# Protein levels in human kucg_2 iPSCs, an inducible CRISPRi derivative, and HEK293 cells (1 to 314 of 943)

Whole-cell proteomes were compared across three human cell lines: the parental kucg_2 induced pluripotent stem cell line, a derivative of it carrying a doxycycline-inducible KRAB-dCas9 construct for CRISPR interference (CRISPRi), and HEK293 cells engineered with the same inducible system. CRISPRi uses a catalytically dead Cas9 fused to a KRAB repressor domain, which a guide RNA directs to a promoter to silence the gene. These lines served as the stem cell and non-stem cell backgrounds for screens on how cells depend on translation factors.

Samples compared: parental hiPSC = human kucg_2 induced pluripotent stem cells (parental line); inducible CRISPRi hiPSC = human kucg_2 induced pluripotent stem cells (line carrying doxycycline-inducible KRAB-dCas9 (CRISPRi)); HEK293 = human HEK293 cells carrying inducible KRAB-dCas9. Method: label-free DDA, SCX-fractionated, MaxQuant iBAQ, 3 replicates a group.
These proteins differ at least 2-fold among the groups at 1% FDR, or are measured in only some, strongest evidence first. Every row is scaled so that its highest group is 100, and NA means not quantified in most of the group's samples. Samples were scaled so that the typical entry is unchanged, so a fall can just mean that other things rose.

SLC2A3/SLC2A14: parental hiPSC = 91, inducible CRISPRi hiPSC = 100, HEK293 = <1; OCIAD2: parental hiPSC = 100, inducible CRISPRi hiPSC = 78, HEK293 = <1; LIN28A: parental hiPSC = 100, inducible CRISPRi hiPSC = 92, HEK293 = <1; L1TD1: parental hiPSC = 100, inducible CRISPRi hiPSC = 72, HEK293 = <1; VSNL1: parental hiPSC = 100, inducible CRISPRi hiPSC = 96, HEK293 = <1; PODXL: parental hiPSC = 100, inducible CRISPRi hiPSC = 55, HEK293 = <1; H1-5: parental hiPSC = 96, inducible CRISPRi hiPSC = 100, HEK293 = <1; PSMD5: parental hiPSC = 100, inducible CRISPRi hiPSC = 88, HEK293 = <1; FADS2: parental hiPSC = 94, inducible CRISPRi hiPSC = 100, HEK293 = <1; DNMT3B: parental hiPSC = 100, inducible CRISPRi hiPSC = 65, HEK293 = 1; TAGLN: parental hiPSC = 100, inducible CRISPRi hiPSC = 41, HEK293 = <1; CA2: parental hiPSC = 1, inducible CRISPRi hiPSC = 3, HEK293 = 100; VRTN: parental hiPSC = 100, inducible CRISPRi hiPSC = 69, HEK293 = <1; SERPINB9: parental hiPSC = 87, inducible CRISPRi hiPSC = 100, HEK293 = <1; TUBA4A: parental hiPSC = 100, inducible CRISPRi hiPSC = 57, HEK293 = <1; CLDN6: parental hiPSC = 84, inducible CRISPRi hiPSC = 100, HEK293 = <1; CRABP1: parental hiPSC = 61, inducible CRISPRi hiPSC = 100, HEK293 = <1; TMSB4X: parental hiPSC = 100, inducible CRISPRi hiPSC = 67, HEK293 = 2; CALB1: parental hiPSC = 47, inducible CRISPRi hiPSC = 100, HEK293 = <1; MGST1: parental hiPSC = 100, inducible CRISPRi hiPSC = 96, HEK293 = 1; CNN2: parental hiPSC = 100, inducible CRISPRi hiPSC = 84, HEK293 = <1; THY1: parental hiPSC = 85, inducible CRISPRi hiPSC = 100, HEK293 = <1; TRIM71: parental hiPSC = 100, inducible CRISPRi hiPSC = 100, HEK293 = <1; NEFL: parental hiPSC = <1, inducible CRISPRi hiPSC = 1, HEK293 = 100; CRMP1: parental hiPSC = 62, inducible CRISPRi hiPSC = 100, HEK293 = 1; MFGE8: parental hiPSC = 100, inducible CRISPRi hiPSC = 24, HEK293 = 1; UGP2: parental hiPSC = 100, inducible CRISPRi hiPSC = 66, HEK293 = 3; UTF1: parental hiPSC = 5, inducible CRISPRi hiPSC = 100, HEK293 = <1.
GPC4: parental hiPSC = 100, inducible CRISPRi hiPSC = 64, HEK293 = <1; AASS: parental hiPSC = 100, inducible CRISPRi hiPSC = 45, HEK293 = 3; IFITM3: parental hiPSC = 52, inducible CRISPRi hiPSC = 100, HEK293 = <1; TUBB3: parental hiPSC = 42, inducible CRISPRi hiPSC = 100, HEK293 = <1; APOE: parental hiPSC = 100, inducible CRISPRi hiPSC = 69, HEK293 = 3; ESRP1: parental hiPSC = 100, inducible CRISPRi hiPSC = 78, HEK293 = 1; PYCARD: parental hiPSC = 100, inducible CRISPRi hiPSC = 83, HEK293 = 2; KRT8: parental hiPSC = 79, inducible CRISPRi hiPSC = 100, HEK293 = 3; ALPL: parental hiPSC = 100, inducible CRISPRi hiPSC = 87, HEK293 = 1; TP53I3: parental hiPSC = 87, inducible CRISPRi hiPSC = 100, HEK293 = 1; PM20D2: parental hiPSC = 2, inducible CRISPRi hiPSC = 1, HEK293 = 100; CDH1: parental hiPSC = 89, inducible CRISPRi hiPSC = 100, HEK293 = 2; TP53: parental hiPSC = 2, inducible CRISPRi hiPSC = 2, HEK293 = 100; SOX2: parental hiPSC = 100, inducible CRISPRi hiPSC = 86, HEK293 = 2; NEFM: parental hiPSC = 1, inducible CRISPRi hiPSC = 2, HEK293 = 100; F11R: parental hiPSC = 88, inducible CRISPRi hiPSC = 100, HEK293 = 2; DUSP9: parental hiPSC = <1, inducible CRISPRi hiPSC = NA, HEK293 = 100; DPPA4: parental hiPSC = 85, inducible CRISPRi hiPSC = 100, HEK293 = <1; GJA1: parental hiPSC = 67, inducible CRISPRi hiPSC = 100, HEK293 = 3; AP1M2: parental hiPSC = 66, inducible CRISPRi hiPSC = 100, HEK293 = 2; FSTL1: parental hiPSC = 100, inducible CRISPRi hiPSC = 68, HEK293 = 2; RBPMS: parental hiPSC = 100, inducible CRISPRi hiPSC = 68, HEK293 = <1; SYT1: parental hiPSC = 61, inducible CRISPRi hiPSC = 100, HEK293 = <1; NES: parental hiPSC = 100, inducible CRISPRi hiPSC = 38, HEK293 = 2; DPYSL3: parental hiPSC = 100, inducible CRISPRi hiPSC = 88, HEK293 = 6; POU5F1: parental hiPSC = 86, inducible CRISPRi hiPSC = 100, HEK293 = 3; IDH1: parental hiPSC = 91, inducible CRISPRi hiPSC = 100, HEK293 = 5; RPS4Y1: parental hiPSC = 87, inducible CRISPRi hiPSC = 100, HEK293 = 2.
SORBS2: parental hiPSC = 100, inducible CRISPRi hiPSC = 99, HEK293 = 1; TPM1: parental hiPSC = 100, inducible CRISPRi hiPSC = 41, HEK293 = 3; SLC29A1: parental hiPSC = 100, inducible CRISPRi hiPSC = 71, HEK293 = 3; CDKN2A: parental hiPSC = 1, inducible CRISPRi hiPSC = 1, HEK293 = 100; TRIM22: parental hiPSC = 100, inducible CRISPRi hiPSC = 84, HEK293 = 2; KCTD12: parental hiPSC = 7, inducible CRISPRi hiPSC = 4, HEK293 = 100; STIM1: parental hiPSC = 2, inducible CRISPRi hiPSC = 6, HEK293 = 100; ITGB5: parental hiPSC = 62, inducible CRISPRi hiPSC = 100, HEK293 = <1; SLC6A6: parental hiPSC = 60, inducible CRISPRi hiPSC = 100, HEK293 = 2; MYEF2: parental hiPSC = 73, inducible CRISPRi hiPSC = 100, HEK293 = 2; SALL2: parental hiPSC = 100, inducible CRISPRi hiPSC = 51, HEK293 = 3; VAMP8: parental hiPSC = 51, inducible CRISPRi hiPSC = 100, HEK293 = <1; CYP2S1: parental hiPSC = 100, inducible CRISPRi hiPSC = 85, HEK293 = 2; BCAM: parental hiPSC = 100, inducible CRISPRi hiPSC = 31, HEK293 = 1; CORO1A: parental hiPSC = 100, inducible CRISPRi hiPSC = 4, HEK293 = 2; LYPLAL1: parental hiPSC = 4, inducible CRISPRi hiPSC = 12, HEK293 = 100; ZNF532: parental hiPSC = 100, inducible CRISPRi hiPSC = 81, HEK293 = 2; TRIM25: parental hiPSC = 67, inducible CRISPRi hiPSC = 100, HEK293 = 3; DHCR24: parental hiPSC = 100, inducible CRISPRi hiPSC = 91, HEK293 = 8; SORT1: parental hiPSC = 100, inducible CRISPRi hiPSC = 83, HEK293 = 3; EPHA1: parental hiPSC = 59, inducible CRISPRi hiPSC = 100, HEK293 = 3; RAB3B: parental hiPSC = 95, inducible CRISPRi hiPSC = 100, HEK293 = 3; SERPINH1: parental hiPSC = 98, inducible CRISPRi hiPSC = 100, HEK293 = 9; RCOR2: parental hiPSC = 100, inducible CRISPRi hiPSC = 81, HEK293 = 2; PRXL2A: parental hiPSC = 73, inducible CRISPRi hiPSC = 100, HEK293 = 3; AIF1L: parental hiPSC = 100, inducible CRISPRi hiPSC = 87, HEK293 = 2; GPX1: parental hiPSC = 100, inducible CRISPRi hiPSC = 88, HEK293 = 5; CRABP2: parental hiPSC = 62, inducible CRISPRi hiPSC = 100, HEK293 = 3.
CFAP100: parental hiPSC = 2, inducible CRISPRi hiPSC = NA, HEK293 = 100; TAGLN2: parental hiPSC = 8, inducible CRISPRi hiPSC = 8, HEK293 = 100; GFPT2: parental hiPSC = 98, inducible CRISPRi hiPSC = 100, HEK293 = 3; PRPH: parental hiPSC = 3, inducible CRISPRi hiPSC = 2, HEK293 = 100; CGNL1: parental hiPSC = 85, inducible CRISPRi hiPSC = 100, HEK293 = 5; KLF4: parental hiPSC = 3, inducible CRISPRi hiPSC = 3, HEK293 = 100; KRT18: parental hiPSC = 70, inducible CRISPRi hiPSC = 100, HEK293 = 4; PNPLA6: parental hiPSC = 100, inducible CRISPRi hiPSC = 96, HEK293 = 3; RPL22L1: parental hiPSC = 100, inducible CRISPRi hiPSC = 14, HEK293 = 4; PXDN: parental hiPSC = 99, inducible CRISPRi hiPSC = 100, HEK293 = 4; PRODH: parental hiPSC = 33, inducible CRISPRi hiPSC = 100, HEK293 = 2; GRB7: parental hiPSC = 95, inducible CRISPRi hiPSC = 100, HEK293 = 3; FAIM: parental hiPSC = 5, inducible CRISPRi hiPSC = 9, HEK293 = 100; EBF3/EBF1: parental hiPSC = 3, inducible CRISPRi hiPSC = 1, HEK293 = 100; PTPRZ1: parental hiPSC = 100, inducible CRISPRi hiPSC = 95, HEK293 = 3; TSPO: parental hiPSC = 2, inducible CRISPRi hiPSC = 2, HEK293 = 100; CDK4: parental hiPSC = 10, inducible CRISPRi hiPSC = 7, HEK293 = 100; GALNT7: parental hiPSC = 89, inducible CRISPRi hiPSC = 100, HEK293 = 9; COX7A2L: parental hiPSC = 81, inducible CRISPRi hiPSC = 100, HEK293 = 1; SMPDL3B: parental hiPSC = 100, inducible CRISPRi hiPSC = 40, HEK293 = 5; RBM47: parental hiPSC = 65, inducible CRISPRi hiPSC = 100, HEK293 = 4; RAB34: parental hiPSC = 100, inducible CRISPRi hiPSC = 86, HEK293 = 7; FDFT1: parental hiPSC = 80, inducible CRISPRi hiPSC = 100, HEK293 = 9; MBNL1: parental hiPSC = 2, inducible CRISPRi hiPSC = 2, HEK293 = 100; TDRP: parental hiPSC = 100, inducible CRISPRi hiPSC = 85, HEK293 = 3; LAD1: parental hiPSC = 100, inducible CRISPRi hiPSC = 31, HEK293 = 3; DNAJC12: parental hiPSC = 7, inducible CRISPRi hiPSC = 2, HEK293 = 100; ITPR3: parental hiPSC = 24, inducible CRISPRi hiPSC = 100, HEK293 = 2.
SFRP1: parental hiPSC = 100, inducible CRISPRi hiPSC = 50, HEK293 = 4; LRAT: parental hiPSC = 26, inducible CRISPRi hiPSC = 100, HEK293 = 2; NUDT19: parental hiPSC = 3, inducible CRISPRi hiPSC = 6, HEK293 = 100; ITGA6: parental hiPSC = 100, inducible CRISPRi hiPSC = 67, HEK293 = 5; ZNF217: parental hiPSC = 93, inducible CRISPRi hiPSC = 100, HEK293 = 3; PROM1: parental hiPSC = 63, inducible CRISPRi hiPSC = 100, HEK293 = 2; KRT19: parental hiPSC = 97, inducible CRISPRi hiPSC = 100, HEK293 = 3; H1-1: parental hiPSC = 5, inducible CRISPRi hiPSC = 9, HEK293 = 100; DPYSL2: parental hiPSC = 100, inducible CRISPRi hiPSC = 99, HEK293 = 11; CARMIL1: parental hiPSC = 89, inducible CRISPRi hiPSC = 100, HEK293 = 6; KIF1A: parental hiPSC = 100, inducible CRISPRi hiPSC = 67, HEK293 = 6; PUDP: parental hiPSC = 100, inducible CRISPRi hiPSC = 48, HEK293 = 1; EIF4EBP2: parental hiPSC = 86, inducible CRISPRi hiPSC = 100, HEK293 = 6; MAGED2: parental hiPSC = 100, inducible CRISPRi hiPSC = 87, HEK293 = 8; GDAP1: parental hiPSC = 100, inducible CRISPRi hiPSC = 32, HEK293 = 5; UAP1: parental hiPSC = 9, inducible CRISPRi hiPSC = 7, HEK293 = 100; GALNT1: parental hiPSC = 100, inducible CRISPRi hiPSC = 90, HEK293 = 3; PDCD4: parental hiPSC = 6, inducible CRISPRi hiPSC = 9, HEK293 = 100; EPHA2: parental hiPSC = 72, inducible CRISPRi hiPSC = 100, HEK293 = 5; MSMO1: parental hiPSC = 77, inducible CRISPRi hiPSC = 100, HEK293 = 5; KIF5C: parental hiPSC = 91, inducible CRISPRi hiPSC = 100, HEK293 = 3; DNMT3A: parental hiPSC = 97, inducible CRISPRi hiPSC = 100, HEK293 = 6; LRP1: parental hiPSC = 100, inducible CRISPRi hiPSC = 95, HEK293 = 6; BPNT1: parental hiPSC = 9, inducible CRISPRi hiPSC = 7, HEK293 = 100; ATP1A2: parental hiPSC = 100, inducible CRISPRi hiPSC = 45, HEK293 = 2; PNPO: parental hiPSC = 5, inducible CRISPRi hiPSC = 7, HEK293 = 100; CNN1: parental hiPSC = 100, inducible CRISPRi hiPSC = 19, HEK293 = 3; COL18A1: parental hiPSC = 100, inducible CRISPRi hiPSC = 95, HEK293 = 4.
DUSP23: parental hiPSC = 91, inducible CRISPRi hiPSC = 100, HEK293 = 3; RHOB: parental hiPSC = 2, inducible CRISPRi hiPSC = 7, HEK293 = 100; SELENOH: parental hiPSC = 100, inducible CRISPRi hiPSC = 74, HEK293 = 5; ATL3: parental hiPSC = 74, inducible CRISPRi hiPSC = 100, HEK293 = 5; CTNNA1: parental hiPSC = 85, inducible CRISPRi hiPSC = 100, HEK293 = 12; TJP2: parental hiPSC = 99, inducible CRISPRi hiPSC = 100, HEK293 = 10; SALL4: parental hiPSC = 100, inducible CRISPRi hiPSC = 59, HEK293 = 6; MMP14: parental hiPSC = 65, inducible CRISPRi hiPSC = 100, HEK293 = 5; CTNNB1: parental hiPSC = 93, inducible CRISPRi hiPSC = 100, HEK293 = 12; DDHD2: parental hiPSC = 5, inducible CRISPRi hiPSC = 5, HEK293 = 100; ERBB2: parental hiPSC = 100, inducible CRISPRi hiPSC = 60, HEK293 = 6; TMSB15C/TMSB15B/TMSB15A: parental hiPSC = 100, inducible CRISPRi hiPSC = 43, HEK293 = 7; ARMCX1: parental hiPSC = 100, inducible CRISPRi hiPSC = 76, HEK293 = 3; PAWR: parental hiPSC = 100, inducible CRISPRi hiPSC = 60, HEK293 = 4; CBS: parental hiPSC = 100, inducible CRISPRi hiPSC = 46, HEK293 = 8; ZFYVE16: parental hiPSC = 2, inducible CRISPRi hiPSC = 16, HEK293 = 100; RELA: parental hiPSC = 6, inducible CRISPRi hiPSC = 11, HEK293 = 100; FHL1: parental hiPSC = 26, inducible CRISPRi hiPSC = 12, HEK293 = 100; RRBP1: parental hiPSC = 100, inducible CRISPRi hiPSC = 71, HEK293 = 11; HMGA1: parental hiPSC = 100, inducible CRISPRi hiPSC = 30, HEK293 = 3; TP53BP1: parental hiPSC = 100, inducible CRISPRi hiPSC = 90, HEK293 = 7; GATM: parental hiPSC = 100, inducible CRISPRi hiPSC = 48, HEK293 = 5; HOOK1: parental hiPSC = 100, inducible CRISPRi hiPSC = 87, HEK293 = 4; GPT2: parental hiPSC = 100, inducible CRISPRi hiPSC = 81, HEK293 = 7; GOSR2: parental hiPSC = 100, inducible CRISPRi hiPSC = 86, HEK293 = 3; OSBPL6: parental hiPSC = 3, inducible CRISPRi hiPSC = 10, HEK293 = 100; FAM241B: parental hiPSC = 71, inducible CRISPRi hiPSC = 100, HEK293 = 4; MAPK3: parental hiPSC = 16, inducible CRISPRi hiPSC = 5, HEK293 = 100.
EMP3: parental hiPSC = 28, inducible CRISPRi hiPSC = 5, HEK293 = 100; MME: parental hiPSC = 100, inducible CRISPRi hiPSC = 22, HEK293 = 2; ANP32B: parental hiPSC = 10, inducible CRISPRi hiPSC = 35, HEK293 = 100; ANKRD52: parental hiPSC = 14, inducible CRISPRi hiPSC = 4, HEK293 = 100; PLEKHO2: parental hiPSC = 100, inducible CRISPRi hiPSC = 97, HEK293 = 4; ARHGEF16: parental hiPSC = 100, inducible CRISPRi hiPSC = 46, HEK293 = 6; CTSC: parental hiPSC = 100, inducible CRISPRi hiPSC = 69, HEK293 = 8; MYL9: parental hiPSC = 100, inducible CRISPRi hiPSC = 14, HEK293 = 4; TLN2: parental hiPSC = 76, inducible CRISPRi hiPSC = 100, HEK293 = 4; ARID3B: parental hiPSC = 96, inducible CRISPRi hiPSC = 100, HEK293 = 11; B4GALT4: parental hiPSC = 53, inducible CRISPRi hiPSC = 100, HEK293 = 6; ZYX: parental hiPSC = 100, inducible CRISPRi hiPSC = 67, HEK293 = 10; ABCC4: parental hiPSC = 4, inducible CRISPRi hiPSC = 4, HEK293 = 100; NME4: parental hiPSC = 74, inducible CRISPRi hiPSC = 100, HEK293 = 4; SFRP2: parental hiPSC = 66, inducible CRISPRi hiPSC = 100, HEK293 = 5; SMAP2: parental hiPSC = 5, inducible CRISPRi hiPSC = 10, HEK293 = 100; NLRP2: parental hiPSC = 100, inducible CRISPRi hiPSC = 2, HEK293 = 8; SULT1A4/SULT1A3: parental hiPSC = 4, inducible CRISPRi hiPSC = 10, HEK293 = 100; JUP: parental hiPSC = 100, inducible CRISPRi hiPSC = 94, HEK293 = 10; PLOD2: parental hiPSC = 7, inducible CRISPRi hiPSC = 33, HEK293 = 100; CAT: parental hiPSC = 27, inducible CRISPRi hiPSC = 6, HEK293 = 100; HSDL2: parental hiPSC = 12, inducible CRISPRi hiPSC = 13, HEK293 = 100; CALD1: parental hiPSC = 94, inducible CRISPRi hiPSC = 100, HEK293 = 11; LSR: parental hiPSC = 100, inducible CRISPRi hiPSC = 69, HEK293 = 7; CDC45: parental hiPSC = 4, inducible CRISPRi hiPSC = 13, HEK293 = 100; GLDC: parental hiPSC = 88, inducible CRISPRi hiPSC = 100, HEK293 = 11; IAH1: parental hiPSC = NA, inducible CRISPRi hiPSC = 7, HEK293 = 100; COL6A2: parental hiPSC = 14, inducible CRISPRi hiPSC = 100, HEK293 = 3.
EDIL3: parental hiPSC = 42, inducible CRISPRi hiPSC = 100, HEK293 = 4; ARFGEF1: parental hiPSC = 80, inducible CRISPRi hiPSC = 100, HEK293 = 12; MARCKSL1: parental hiPSC = 83, inducible CRISPRi hiPSC = 100, HEK293 = 5; SNX30: parental hiPSC = 4, inducible CRISPRi hiPSC = 6, HEK293 = 100; NAV1: parental hiPSC = 55, inducible CRISPRi hiPSC = 100, HEK293 = 7; ITM2C: parental hiPSC = 79, inducible CRISPRi hiPSC = 100, HEK293 = 3; ARAP3: parental hiPSC = 92, inducible CRISPRi hiPSC = 100, HEK293 = 5; SLC7A8: parental hiPSC = 90, inducible CRISPRi hiPSC = 100, HEK293 = 5; RAB3D: parental hiPSC = 79, inducible CRISPRi hiPSC = 100, HEK293 = 4; NDRG1: parental hiPSC = 3, inducible CRISPRi hiPSC = 6, HEK293 = 100; EXOC6: parental hiPSC = 5, inducible CRISPRi hiPSC = 11, HEK293 = 100; CDCA7L: parental hiPSC = 100, inducible CRISPRi hiPSC = 95, HEK293 = 5; SBDS: parental hiPSC = 17, inducible CRISPRi hiPSC = 11, HEK293 = 100; DBN1: parental hiPSC = 100, inducible CRISPRi hiPSC = 91, HEK293 = 12; PIPOX: parental hiPSC = 83, inducible CRISPRi hiPSC = 100, HEK293 = 4; PGPEP1: parental hiPSC = 35, inducible CRISPRi hiPSC = 100, HEK293 = 5; PEG10: parental hiPSC = 10, inducible CRISPRi hiPSC = 25, HEK293 = 100; SPARC: parental hiPSC = 100, inducible CRISPRi hiPSC = 77, HEK293 = 11; PDLIM3: parental hiPSC = 6, inducible CRISPRi hiPSC = 3, HEK293 = 100; LCP1: parental hiPSC = 29, inducible CRISPRi hiPSC = 100, HEK293 = 3; PCDH1: parental hiPSC = 100, inducible CRISPRi hiPSC = 92, HEK293 = 5; CECR2: parental hiPSC = 84, inducible CRISPRi hiPSC = 100, HEK293 = 6; IDI1: parental hiPSC = 63, inducible CRISPRi hiPSC = 100, HEK293 = 14; IARS2: parental hiPSC = 15, inducible CRISPRi hiPSC = 22, HEK293 = 100; SEPHS1: parental hiPSC = 100, inducible CRISPRi hiPSC = 84, HEK293 = 14; VCL: parental hiPSC = 100, inducible CRISPRi hiPSC = 59, HEK293 = 14; GNAO1: parental hiPSC = 100, inducible CRISPRi hiPSC = 98, HEK293 = 4; PAK1: parental hiPSC = 65, inducible CRISPRi hiPSC = 100, HEK293 = 12.
UBE2D1/UBE2D4: parental hiPSC = 38, inducible CRISPRi hiPSC = 5, HEK293 = 100; CLU: parental hiPSC = 100, inducible CRISPRi hiPSC = 71, HEK293 = 8; OSBPL10: parental hiPSC = 84, inducible CRISPRi hiPSC = 100, HEK293 = 6; SASS6: parental hiPSC = 3, inducible CRISPRi hiPSC = 12, HEK293 = 100; ZFAND6: parental hiPSC = 92, inducible CRISPRi hiPSC = 100, HEK293 = 9; TARBP1: parental hiPSC = 4, inducible CRISPRi hiPSC = 12, HEK293 = 100; SLC38A1: parental hiPSC = 56, inducible CRISPRi hiPSC = 100, HEK293 = 10; PCMT1: parental hiPSC = 18, inducible CRISPRi hiPSC = 30, HEK293 = 100; PTBP2: parental hiPSC = 63, inducible CRISPRi hiPSC = 100, HEK293 = 13; BCAT1: parental hiPSC = 91, inducible CRISPRi hiPSC = 100, HEK293 = 15; ACTN3: parental hiPSC = 100, inducible CRISPRi hiPSC = 4, HEK293 = 11; KIFAP3: parental hiPSC = 100, inducible CRISPRi hiPSC = 6, HEK293 = 73; CCDC88C: parental hiPSC = 100, inducible CRISPRi hiPSC = 81, HEK293 = 5; TMEM65: parental hiPSC = 13, inducible CRISPRi hiPSC = 7, HEK293 = 100; ACAT1: parental hiPSC = 20, inducible CRISPRi hiPSC = 17, HEK293 = 100; SPATS2L: parental hiPSC = 100, inducible CRISPRi hiPSC = 45, HEK293 = 9; GLG1: parental hiPSC = 100, inducible CRISPRi hiPSC = 94, HEK293 = 13; HSPA2: parental hiPSC = 100, inducible CRISPRi hiPSC = 26, HEK293 = 4; MAGED1: parental hiPSC = 100, inducible CRISPRi hiPSC = 50, HEK293 = 5; FERMT1: parental hiPSC = 21, inducible CRISPRi hiPSC = 100, HEK293 = 5; LGALS3: parental hiPSC = 6, inducible CRISPRi hiPSC = 11, HEK293 = 100; OXLD1: parental hiPSC = 100, inducible CRISPRi hiPSC = 65, HEK293 = 7; CD74: parental hiPSC = 100, inducible CRISPRi hiPSC = 6, HEK293 = NA; GNE: parental hiPSC = 29, inducible CRISPRi hiPSC = 7, HEK293 = 100; MELTF: parental hiPSC = 6, inducible CRISPRi hiPSC = 17, HEK293 = 100; IQGAP2: parental hiPSC = 46, inducible CRISPRi hiPSC = 100, HEK293 = 12; PDE5A: parental hiPSC = 97, inducible CRISPRi hiPSC = 100, HEK293 = 6; MLH1: parental hiPSC = 99, inducible CRISPRi hiPSC = 100, HEK293 = 10.
TMT1A: parental hiPSC = 57, inducible CRISPRi hiPSC = 100, HEK293 = 12; TRIM21: parental hiPSC = 40, inducible CRISPRi hiPSC = 100, HEK293 = 7; SORBS1: parental hiPSC = 72, inducible CRISPRi hiPSC = 100, HEK293 = 5; MKRN2: parental hiPSC = 8, inducible CRISPRi hiPSC = 12, HEK293 = 100; TPM2: parental hiPSC = 100, inducible CRISPRi hiPSC = 70, HEK293 = 9; GPR107: parental hiPSC = 100, inducible CRISPRi hiPSC = 81, HEK293 = 6; TUBB2B: parental hiPSC = 88, inducible CRISPRi hiPSC = 100, HEK293 = 18; ELMO1: parental hiPSC = 12, inducible CRISPRi hiPSC = 100, HEK293 = 4; HPRT1: parental hiPSC = 21, inducible CRISPRi hiPSC = 14, HEK293 = 100; SLFN11: parental hiPSC = 12, inducible CRISPRi hiPSC = 4, HEK293 = 100; PKN2: parental hiPSC = 12, inducible CRISPRi hiPSC = 13, HEK293 = 100; DNPH1: parental hiPSC = 9, inducible CRISPRi hiPSC = 13, HEK293 = 100; TXNRD2: parental hiPSC = 17, inducible CRISPRi hiPSC = 6, HEK293 = 100; MID1: parental hiPSC = 100, inducible CRISPRi hiPSC = 88, HEK293 = 12; GUF1: parental hiPSC = 5, inducible CRISPRi hiPSC = 50, HEK293 = 100; NEK7: parental hiPSC = 7, inducible CRISPRi hiPSC = 6, HEK293 = 100; TTL: parental hiPSC = 5, inducible CRISPRi hiPSC = 12, HEK293 = 100; SYT6: parental hiPSC = 88, inducible CRISPRi hiPSC = 100, HEK293 = 8; IGFBP2: parental hiPSC = 83, inducible CRISPRi hiPSC = 100, HEK293 = 9; ENO2: parental hiPSC = 90, inducible CRISPRi hiPSC = 100, HEK293 = 7; LSM11: parental hiPSC = 5, inducible CRISPRi hiPSC = 6, HEK293 = 100; NADK2: parental hiPSC = 5, inducible CRISPRi hiPSC = 5, HEK293 = 100; TRIM5: parental hiPSC = 67, inducible CRISPRi hiPSC = 100, HEK293 = 8; SLC7A5: parental hiPSC = 100, inducible CRISPRi hiPSC = 48, HEK293 = 13; ARG2: parental hiPSC = 100, inducible CRISPRi hiPSC = 39, HEK293 = 12; ERBIN: parental hiPSC = 5, inducible CRISPRi hiPSC = 12, HEK293 = 100; ETV6: parental hiPSC = 100, inducible CRISPRi hiPSC = 50, HEK293 = 6; KLHL7: parental hiPSC = 100, inducible CRISPRi hiPSC = 92, HEK293 = 7.
BCAR1: parental hiPSC = 100, inducible CRISPRi hiPSC = 40, HEK293 = 9; EPS8L2: parental hiPSC = 100, inducible CRISPRi hiPSC = 45, HEK293 = 6; UNC119: parental hiPSC = 83, inducible CRISPRi hiPSC = 100, HEK293 = 9; PGM2L1: parental hiPSC = 100, inducible CRISPRi hiPSC = 66, HEK293 = 12; SLC44A2: parental hiPSC = 83, inducible CRISPRi hiPSC = 100, HEK293 = 10; S100A16: parental hiPSC = 100, inducible CRISPRi hiPSC = 8, HEK293 = NA; WLS: parental hiPSC = NA, inducible CRISPRi hiPSC = 6, HEK293 = 100; IRAK1: parental hiPSC = 5, inducible CRISPRi hiPSC = 9, HEK293 = 100; ZNF483: parental hiPSC = 100, inducible CRISPRi hiPSC = 77, HEK293 = 5; MBLAC2: parental hiPSC = 11, inducible CRISPRi hiPSC = 5, HEK293 = 100; CDKN2C: parental hiPSC = NA, inducible CRISPRi hiPSC = 6, HEK293 = 100; DDAH2: parental hiPSC = 73, inducible CRISPRi hiPSC = 100, HEK293 = 13; FOXO1: parental hiPSC = 100, inducible CRISPRi hiPSC = 56, HEK293 = 9; ZNF423: parental hiPSC = 97, inducible CRISPRi hiPSC = 100, HEK293 = 8; TRIOBP: parental hiPSC = 60, inducible CRISPRi hiPSC = 100, HEK293 = 5; SLC25A29: parental hiPSC = 100, inducible CRISPRi hiPSC = 85, HEK293 = 5; ZBTB10: parental hiPSC = 6, inducible CRISPRi hiPSC = 16, HEK293 = 100; GPX4: parental hiPSC = 100, inducible CRISPRi hiPSC = 96, HEK293 = 13; BSCL2: parental hiPSC = 20, inducible CRISPRi hiPSC = 100, HEK293 = 7; ZNHIT6: parental hiPSC = 9, inducible CRISPRi hiPSC = 5, HEK293 = 100; STAT3: parental hiPSC = 76, inducible CRISPRi hiPSC = 100, HEK293 = 16; ABHD12: parental hiPSC = 96, inducible CRISPRi hiPSC = 100, HEK293 = 10; IDH2: parental hiPSC = 100, inducible CRISPRi hiPSC = 64, HEK293 = 10; RPAP2: parental hiPSC = 18, inducible CRISPRi hiPSC = 7, HEK293 = 100; CA14: parental hiPSC = 91, inducible CRISPRi hiPSC = 100, HEK293 = 14; SLC6A15: parental hiPSC = 8, inducible CRISPRi hiPSC = 8, HEK293 = 100; PPM1F: parental hiPSC = 23, inducible CRISPRi hiPSC = 7, HEK293 = 100; PTGFRN: parental hiPSC = 8, inducible CRISPRi hiPSC = 17, HEK293 = 100.
EPB41L3: parental hiPSC = 13, inducible CRISPRi hiPSC = 36, HEK293 = 100; SLC2A1: parental hiPSC = 100, inducible CRISPRi hiPSC = 87, HEK293 = 13; HMGCS1: parental hiPSC = 94, inducible CRISPRi hiPSC = 100, HEK293 = 23; ZNF768: parental hiPSC = 14, inducible CRISPRi hiPSC = 8, HEK293 = 100; GSPT2: parental hiPSC = 91, inducible CRISPRi hiPSC = 100, HEK293 = 5; DUS3L: parental hiPSC = 11, inducible CRISPRi hiPSC = 10, HEK293 = 100.

Pluripotency-associated proteins such as LIN28A, L1TD1, DNMT3B, TRIM71 and VRTN are high in both iPSC lines and close to zero in HEK293 cells. HEK293 cells instead show neurofilament light chain (NEFL) and carbonic anhydrase 2, in line with the known neuronal features of this kidney-derived line. The two iPSC lines also differ for some proteins: UTF1 is much higher in the CRISPRi line, and CHCHD2 was not detected there.